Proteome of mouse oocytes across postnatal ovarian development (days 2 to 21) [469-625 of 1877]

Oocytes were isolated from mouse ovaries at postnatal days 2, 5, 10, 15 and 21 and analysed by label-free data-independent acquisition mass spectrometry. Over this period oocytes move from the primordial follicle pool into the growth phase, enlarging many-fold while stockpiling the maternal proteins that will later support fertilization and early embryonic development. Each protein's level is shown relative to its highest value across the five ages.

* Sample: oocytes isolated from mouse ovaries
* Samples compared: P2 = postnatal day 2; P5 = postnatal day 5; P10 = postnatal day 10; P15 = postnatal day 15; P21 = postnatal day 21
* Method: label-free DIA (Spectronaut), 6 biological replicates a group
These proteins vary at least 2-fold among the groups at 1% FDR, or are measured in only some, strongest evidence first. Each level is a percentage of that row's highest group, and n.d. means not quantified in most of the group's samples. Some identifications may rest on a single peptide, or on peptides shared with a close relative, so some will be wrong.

| symbol | accession | name | P2 | P5 | P10 | P15 | P21 |
| --- | --- | --- | --- | --- | --- | --- | --- |
| Hyou1 | Q9JKR6 | Hypoxia up-regulated protein 1 | 33 | 41 | 38 | 69 | 100 |
| Prmt5 | Q8CIG8 | Protein arginine N-methyltransferase 5 | 100 | 52 | 34 | 23 | 19 |
| Arg2 | O08691 | Arginase-2, mitochondrial | 13 | 48 | 45 | 89 | 100 |
| Hspa8 | P63017 | Heat shock cognate 71 kDa protein | 22 | 66 | 85 | 85 | 100 |
| Abce1 | P61222 | ATP-binding cassette sub-family E member 1 | 100 | 52 | 41 | 29 | 24 |
| Rrbp1 | Q99PL5 | Ribosome-binding protein 1 | 66 | 100 | 73 | 30 | 25 |
| Tpd52 | Q62393 | Tumor protein D52 | 26 | 42 | 52 | 100 | 99 |
| Aldh3a2 | P47740 | Aldehyde dehydrogenase family 3 member A2 | 22 | 24 | 24 | 81 | 100 |
| Ktn1 | A0A087WS23 | Kinectin | 25 | 77 | 100 | 70 | 62 |
| Stx5 | Q8K1E0 | Syntaxin-5 | 20 | 37 | 51 | 100 | 93 |
| Rnps1 | Q99M28 | RNA-binding protein with serine-rich domain 1 | 100 | 66 | 52 | 24 | 14 |
| Kctd3 | Q8BFX3 | BTB/POZ domain-containing protein KCTD3 | 21 | 37 | 30 | 71 | 100 |
| Sh3kbp1 | Q8R550 | SH3 domain-containing kinase-binding protein 1 | 17 | 15 | 39 | 100 | 88 |
| Fbxo30 | Q8BJL1 | F-box only protein 30 | 25 | 60 | 67 | 97 | 100 |
| Snrpa1 | P57784 | U2 small nuclear ribonucleoprotein A' | 100 | 50 | 41 | 25 | 17 |
| Pelp1 | Q9DBD5 | Proline-, glutamic acid- and leucine-rich protein 1 | 100 | 47 | 41 | 16 | 15 |
| Prox1 | P48437 | Prospero homeobox protein 1 | 15 | 39 | 61 | 91 | 100 |
| Crip2 | Q9DCT8 | Cysteine-rich protein 2 | 10 | 9 | 17 | 42 | 100 |
| Srsf10 | Q9R0U0 | Serine/arginine-rich splicing factor 10 | 100 | 52 | 42 | 15 | 13 |
| Itsn1 | Q9Z0R4 | Intersectin-1 | 10 | 16 | 32 | 88 | 100 |
| Ythdf2 | Q91YT7 | YTH domain-containing family protein 2 | 26 | 84 | 100 | 36 | 22 |
| Ppp4r1 | Q8K2V1 | Serine/threonine-protein phosphatase 4 regulatory subunit 1 | 25 | 51 | 73 | 100 | 77 |
| Ccdc6 | D3YZP9 | Coiled-coil domain-containing protein 6 | 26 | 72 | 93 | 100 | 85 |
| Hdgf | P51859 | Hepatoma-derived growth factor | 100 | 42 | 24 | 8 | 5 |
| Elp1 | Q7TT37 | Elongator complex protein 1 | 100 | 72 | 50 | 24 | 24 |
| Rnaset2a/Rnaset2b | C0HKG5 | Ribonuclease T2-A | 100 | 46 | 29 | 8 | 15 |
| Srbd1 | F8WGW3 | S1 RNA-binding domain-containing protein 1 | 100 | 8 | 11 | 27 | 40 |
| Ckap5 | K3W4R5 | Cytoskeleton-associated protein 5 | 27 | 50 | 63 | 95 | 100 |
| Tmem243 | A0A0G2JEH3 | Transmembrane protein 243, mitochondrial | 13 | 58 | 67 | 100 | 88 |
| Vma22 | Q8VE99 | Vacuolar ATPase assembly protein VMA22 | 34 | 24 | 22 | 56 | 100 |
| Pdlim7 | Q3TJD7 | PDZ and LIM domain protein 7 | 14 | 50 | 78 | 100 | 79 |
| Sf3b3 | Q921M3 | Splicing factor 3B subunit 3 | 100 | 57 | 44 | 30 | 27 |
| Hnrnpa1 | P49312 | Heterogeneous nuclear ribonucleoprotein A1 | 100 | 67 | 52 | 28 | 24 |
| Fam83g | Q5SWY7 | Protein FAM83G | 5 | 10 | 12 | 65 | 100 |
| Polr2b | Q8CFI7 | DNA-directed RNA polymerase II subunit RPB2 | 100 | 50 | 45 | 25 | 20 |
| Gnpat | P98192 | Dihydroxyacetone phosphate acyltransferase | 16 | 59 | 61 | 88 | 100 |
| Ostf1 | Q62422 | Osteoclast-stimulating factor 1 | 22 | 70 | 84 | 100 | 85 |
| Ywhaq | P68254 | 14-3-3 protein theta | 25 | 47 | 68 | 92 | 100 |
| Alg13 | Q9D8C3 | UDP-N-acetylglucosamine transferase subunit ALG13 | 100 | 72 | 76 | 32 | 27 |
| Gnb2 | P62880 | Guanine nucleotide-binding protein G(I)/G(S)/G(T) subunit beta-2 | 20 | 48 | 77 | 100 | 81 |
| Wnk2 | E9Q6Q2 | Non-specific serine/threonine protein kinase | 26 | 91 | 89 | 100 | 90 |
| Dcps | Q9DAR7 | m7GpppX diphosphatase | 100 | 35 | 32 | 18 | 17 |
| Cd2ap | Q9JLQ0 | CD2-associated protein | 25 | 61 | 100 | 92 | 93 |
| Ube2o | Q6ZPJ3 | (E3-independent) E2 ubiquitin-conjugating enzyme UBE2O | 23 | 50 | 58 | 76 | 100 |
| Gcat | O88986 | 2-amino-3-ketobutyrate coenzyme A ligase, mitochondrial | 24 | 61 | 68 | 100 | 96 |
| Ttc5 | Q99LG4 | Tetratricopeptide repeat protein 5 | 23 | 64 | 100 | 87 | 69 |
| Lhx8 | H3BJ54 | LIM/homeobox protein Lhx8 | 100 | 67 | 49 | 26 | 17 |
| Srsf3 | P84104 | Serine/arginine-rich splicing factor 3 | 100 | 58 | 45 | 20 | 21 |
| Thrap3 | Q569Z6 | Thyroid hormone receptor-associated protein 3 | 100 | 52 | 42 | 26 | 16 |
| H1.8 | Q8VIK3 | Histone H1.8 | 19 | 52 | 38 | 84 | 100 |
| Hspa1a | Q61696 | Heat shock 70 kDa protein 1A | 22 | 58 | 75 | 71 | 100 |
| Fmr1 | E9QAT0 | Synaptic functional regulator FMR1 | 100 | 62 | 59 | 33 | 26 |
| Rras2 | P62071 | Ras-related protein R-Ras2 | 25 | 55 | 86 | 100 | 76 |
| Cdc5l | Q6A068 | Cell division cycle 5-like protein | 100 | 55 | 41 | 24 | 24 |
| Rrm2b | Q6PEE3 | Ribonucleoside-diphosphate reductase subunit M2 B | 17 | 58 | 70 | 88 | 100 |
| Ncaph | Q8C156 | Condensin complex subunit 2 | 21 | 31 | 25 | 82 | 100 |
| Tuba1c | P68373 | Tubulin alpha-1C chain | 14 | 42 | 66 | 100 | 99 |
| Nono | Q99K48 | Non-POU domain-containing octamer-binding protein | 100 | 62 | 51 | 28 | 23 |
| Tpmt | O55060 | Thiopurine S-methyltransferase | 24 | 54 | 68 | 87 | 100 |
| Kdm2b | Q6P1G2 | Lysine-specific demethylase 2B | 41 | 9 | 23 | 89 | 100 |
| Cops7a | Q9CZ04 | COP9 signalosome complex subunit 7a | 28 | 41 | 57 | 95 | 100 |
| Gfpt1 | P47856 | Glutamine--fructose-6-phosphate aminotransferase [isomerizing] 1 | 19 | 81 | 100 | 49 | 57 |
| Acsl4 | Q9QUJ7 | Long-chain-fatty-acid--CoA ligase 4 | 21 | 70 | 90 | 100 | 66 |
| Slc25a15 | Q9WVD5 | Mitochondrial ornithine transporter 1 | 18 | 40 | 42 | 91 | 100 |
| Afg2a | Q3UMC0 | ATPase family gene 2 protein homolog A | 100 | 27 | 21 | 26 | 23 |
| Tbc1d15 | Q9CXF4 | TBC1 domain family member 15 | 23 | 69 | 100 | 52 | 44 |
| Rbmxl2 | Q9DAE2 | RNA-binding motif protein, X-linked-like 2 | 100 | 81 | 79 | 39 | 20 |
| Tra2b | P62996 | Transformer-2 protein homolog beta | 100 | 55 | 44 | 25 | 23 |
| Gng12 | Q9DAS9 | Guanine nucleotide-binding protein G(I)/G(S)/G(O) subunit gamma-12 | 21 | 60 | 99 | 95 | 100 |
| Cfl2 | P45591 | Cofilin-2 | 24 | 44 | 65 | 84 | 100 |
| Polr2d | Q9D7M8 | DNA-directed RNA polymerase II subunit RPB4 | 5 | 13 | 26 | 88 | 100 |
| Fbxo40 | P62932 | F-box only protein 40 | 15 | 93 | 100 | 52 | 40 |
| Prmt1 | Q9JIF0 | Protein arginine N-methyltransferase 1 | 100 | 47 | 42 | 27 | 25 |
| Ppm1b | Q99NF7 | Protein-serine/threonine phosphatase | 28 | 75 | 100 | 87 | 56 |
| Slbp | P97440 | Histone RNA hairpin-binding protein | 16 | 93 | 100 | 61 | 58 |
| Rdh10 | Q8VCH7 | Retinol dehydrogenase 10 | 13 | 43 | 36 | 92 | 100 |
| Arglu1 | Q3UL36 | Arginine and glutamate-rich protein 1 | 100 | 61 | 49 | 28 | 28 |
| Polr1c | P52432 | DNA-directed RNA polymerases I and III subunit RPAC1 | 100 | 57 | 56 | 22 | 17 |
| Ube2z | Q3UE37 | Ubiquitin-conjugating enzyme E2 Z | 27 | 29 | 42 | 86 | 100 |
| Erh | P84089 | Enhancer of rudimentary homolog | 100 | 63 | 58 | 30 | 19 |
| Trim28 | Q62318 | Transcription intermediary factor 1-beta | 100 | 65 | 52 | 30 | 27 |
| Ddx39a | Q8VDW0 | ATP-dependent RNA helicase DDX39A | 100 | 59 | 38 | 10 | 8 |
| Mrpl11 | Q9CQF0 | Large ribosomal subunit protein uL11m | 100 | 56 | 43 | 19 | 15 |
| Ak4 | Q9WUR9 | Adenylate kinase 4, mitochondrial | 25 | 49 | 53 | 78 | 100 |
| Ano10 | Q8BH79 | Anoctamin-10 | 18 | 50 | 70 | 92 | 100 |
| Sf3b6 | P59708 | Splicing factor 3B subunit 6 | 100 | 61 | 46 | 25 | 19 |
| Dpy30 | Q99LT0 | Protein dpy-30 homolog | 100 | 100 | 94 | 25 | 22 |
| Snrpd3 | P62320 | Small nuclear ribonucleoprotein Sm D3 | 100 | 53 | 47 | 31 | 20 |
| Akap13 | E9Q394 | A-kinase anchor protein 13 | 96 | 100 | 84 | 25 | 20 |
| Cds1 | P98191 | Phosphatidate cytidylyltransferase 1 | 18 | 46 | 53 | 100 | 95 |
| Tmem41b | Q8K1A5 | Transmembrane protein 41B | 19 | 87 | 67 | 100 | 76 |
| Clcc1 | Q99LI2 | Chloride channel CLIC-like protein 1 | 23 | 55 | 57 | 100 | 98 |
| Rfc4 | Q99J62 | Replication factor C subunit 4 | 100 | 59 | 50 | 25 | 15 |
| Zfp280b | Q505F4 | Zinc finger protein 280B | 47 | 31 | 13 | 100 | 92 |
| Pgm2 | Q7TSV4 | Phosphopentomutase | 17 | 45 | 61 | 100 | 86 |
| Hint2 | Q9D0S9 | Adenosine 5'-monophosphoramidase HINT2 | 100 | 28 | 17 | 21 | 10 |
| Scamp2 | Q9ERN0 | Secretory carrier-associated membrane protein 2 | 17 | 44 | 54 | 91 | 100 |
| Tomm40 | Q9QYA2 | Mitochondrial import receptor subunit TOM40 homolog | 100 | 63 | 43 | 26 | 23 |
| Hccs | P53702 | Holocytochrome c-type synthase | 100 | 58 | 54 | 22 | 26 |
| Lrrfip1 | Q3UZ39 | Leucine-rich repeat flightless-interacting protein 1 | 20 | 89 | 100 | 36 | 29 |
| Mospd1 | Q8VEL0 | Motile sperm domain-containing protein 1 | 21 | 77 | 100 | 94 | 81 |
| Iqcf3 | A0A7P0A164 | IQ domain-containing protein F3 | 18 | 40 | 50 | 82 | 100 |
| Ddi2 | A2ADY9 | Protein DDI1 homolog 2 | 33 | 27 | 27 | 60 | 100 |
| Comtd1 | Q8BIG7 | Catechol O-methyltransferase domain-containing protein 1 | 15 | 64 | 82 | 90 | 100 |
| Srsf7 | Q8BL97 | Serine/arginine-rich splicing factor 7 | 100 | 60 | 54 | 26 | 23 |
| Qars1 | Q8BML9 | Glutamine--tRNA ligase | 33 | 59 | 90 | 100 | 86 |
| Men1 | O88559 | Menin | 14 | 13 | 27 | 78 | 100 |
| Vars1 | Q9Z1Q9 | Valine--tRNA ligase | 100 | 46 | 32 | 21 | 21 |
| Slc7a6 | Q8BGK6 | Y+L amino acid transporter 2 | 16 | 27 | 36 | 82 | 100 |
| Papola | Q61183 | Poly(A) polymerase alpha | 97 | 100 | 85 | 44 | 16 |
| Snu13 | Q9D0T1 | NHP2-like protein 1 | 100 | 41 | 32 | 24 | 20 |
| Huwe1 | Q7TMY8 | E3 ubiquitin-protein ligase HUWE1 | 100 | 63 | 48 | 39 | 31 |
| Rfc2 | Q9WUK4 | Replication factor C subunit 2 | 100 | 64 | 59 | 31 | 25 |
| Rfc5 | Q9D0F6 | Replication factor C subunit 5 | 100 | 65 | 60 | 29 | 26 |
| Usp9x | Q4FE56 | Ubiquitinyl hydrolase 1 | 34 | 52 | 68 | 100 | 97 |
| Gstp1 | P19157 | Glutathione S-transferase P 1 | 13 | 42 | 59 | 49 | 100 |
| Arih1 | Q9Z1K5 | E3 ubiquitin-protein ligase ARIH1 | 22 | 59 | 78 | 100 | 92 |
| Hspa14 | Q99M31 | Heat shock 70 kDa protein 14 | 100 | 35 | 24 | 16 | 17 |
| Bub1 | O08901 | Mitotic checkpoint serine/threonine-protein kinase BUB1 | 13 | 34 | 41 | 92 | 100 |
| Hsd17b4 | P51660 | Peroxisomal multifunctional enzyme type 2 | 27 | 48 | 59 | 92 | 100 |
| Snrnp40 | Q6PE01 | U5 small nuclear ribonucleoprotein 40 kDa protein | 100 | 66 | 55 | 28 | 22 |
| Sf3a3 | Q9D554 | Splicing factor 3A subunit 3 | 100 | 41 | 32 | 13 | 9 |
| Vkorc1 | Q9CRC0 | Vitamin K epoxide reductase complex subunit 1 | 19 | 32 | 41 | 82 | 100 |
| Rbmx | Q9WV02 | RNA-binding motif protein, X chromosome | 100 | 52 | 48 | 28 | 33 |
| Macrod1 | Q922B1 | ADP-ribose glycohydrolase MACROD1 | 100 | 32 | 18 | 11 | 15 |
| Pnn | O35691 | Pinin | 100 | 54 | 47 | 19 | 15 |
| Tfrc | Q62351 | Transferrin receptor protein 1 | 21 | 45 | 54 | 100 | 73 |
| Arl8b | Q9CQW2 | ADP-ribosylation factor-like protein 8B | 27 | 37 | 52 | 85 | 100 |
| Flii | Q9JJ28 | Protein flightless-1 homolog | 27 | 77 | 100 | 60 | 60 |
| Cdkn1b | P46414 | Cyclin-dependent kinase inhibitor 1B | 100 | 36 | 28 | 12 | 5 |
| Sltm | Q8CH25 | SAFB-like transcription modulator | 100 | 70 | 58 | 17 | 7 |
| Rufy2 | Q8R4C2 | RUN and FYVE domain-containing protein 2 | 21 | 26 | 37 | 95 | 100 |
| Fahd2a | Q3TC72 | Oxaloacetate tautomerase Fahd2a, mitochondrial | 23 | 29 | 42 | 61 | 100 |
| Scyl1 | Q9EQC5 | N-terminal kinase-like protein | 100 | 100 | 93 | 29 | 18 |
| Kif2a | P28740 | Kinesin-like protein KIF2A | 32 | 62 | 91 | 100 | 94 |
| Mea1 | Q64327 | Male-enhanced antigen 1 | 20 | 67 | 69 | 82 | 100 |
| Pik3r4 | Q8VD65 | Phosphoinositide 3-kinase regulatory subunit 4 | 31 | 43 | 43 | 85 | 100 |
| Tpm4 | Q6IRU2 | Tropomyosin alpha-4 chain | 8 | 13 | 21 | 100 | 58 |
| Dazap1 | Q3UGB5 | DAZ-associated protein 1 | 100 | 64 | 54 | 35 | 22 |
| Mgat4a | Q812G0 | Alpha-1,3-mannosyl-glycoprotein 4-beta-N-acetylglucosaminyltransferase A | 20 | 43 | 46 | 100 | 90 |
| Akr1b10 | G5E895 | Aldo-keto reductase family 1, member B10 (aldose reductase) | 20 | 22 | 35 | 100 | 64 |
| Prdx5 | P99029 | Peroxiredoxin-5, mitochondrial | 23 | 40 | 51 | 59 | 100 |
| Glg1 | Q61543 | Golgi apparatus protein 1 | 100 | 98 | 70 | 52 | 22 |
| Tusc3 | Q8BTV1 | Dolichyl-diphosphooligosaccharide--protein glycosyltransferase subunit TUSC3 | 21 | 65 | 87 | 91 | 100 |
| Gtf2b | P62915 | Transcription initiation factor IIB | 28 | 24 | 20 | 100 | 84 |
| Micu1 | Q8VCX5 | Calcium uptake protein 1, mitochondrial | 29 | 43 | 45 | 97 | 100 |
| Gkap1 | Q9JMB0 | G kinase-anchoring protein 1 | 51 | 100 | 85 | 29 | 26 |
| Cltc | Q68FD5 | Clathrin heavy chain 1 | 32 | 62 | 83 | 96 | 100 |
| Dkc1 | Q9ESX5 | H/ACA ribonucleoprotein complex subunit DKC1 | 100 | 34 | 33 | 31 | 25 |
| Dnajc21 | E9Q8D0 | DnaJ homolog subfamily C member 21 | 100 | 70 | 58 | 10 | 6 |
| Snx9 | Q91VH2 | Sorting nexin-9 | 18 | 44 | 41 | 73 | 100 |
| Snrpa | Q62189 | U1 small nuclear ribonucleoprotein A | 100 | 51 | 41 | 17 | 4 |
| Srp68 | Q8BMA6 | Signal recognition particle subunit SRP68 | 100 | 55 | 42 | 29 | 25 |
| Mrps22 | Q9CXW2 | Small ribosomal subunit protein mS22 | 100 | 63 | 71 | 32 | 21 |
| Umps | P13439 | Uridine 5'-monophosphate synthase | 100 | 40 | 30 | 20 | 19 |
| Rhot2 | Q8JZN7 | Mitochondrial Rho GTPase 2 | 29 | 47 | 66 | 93 | 100 |
| Ube2h | P62257 | Ubiquitin-conjugating enzyme E2 H | 20 | 69 | 100 | 78 | 45 |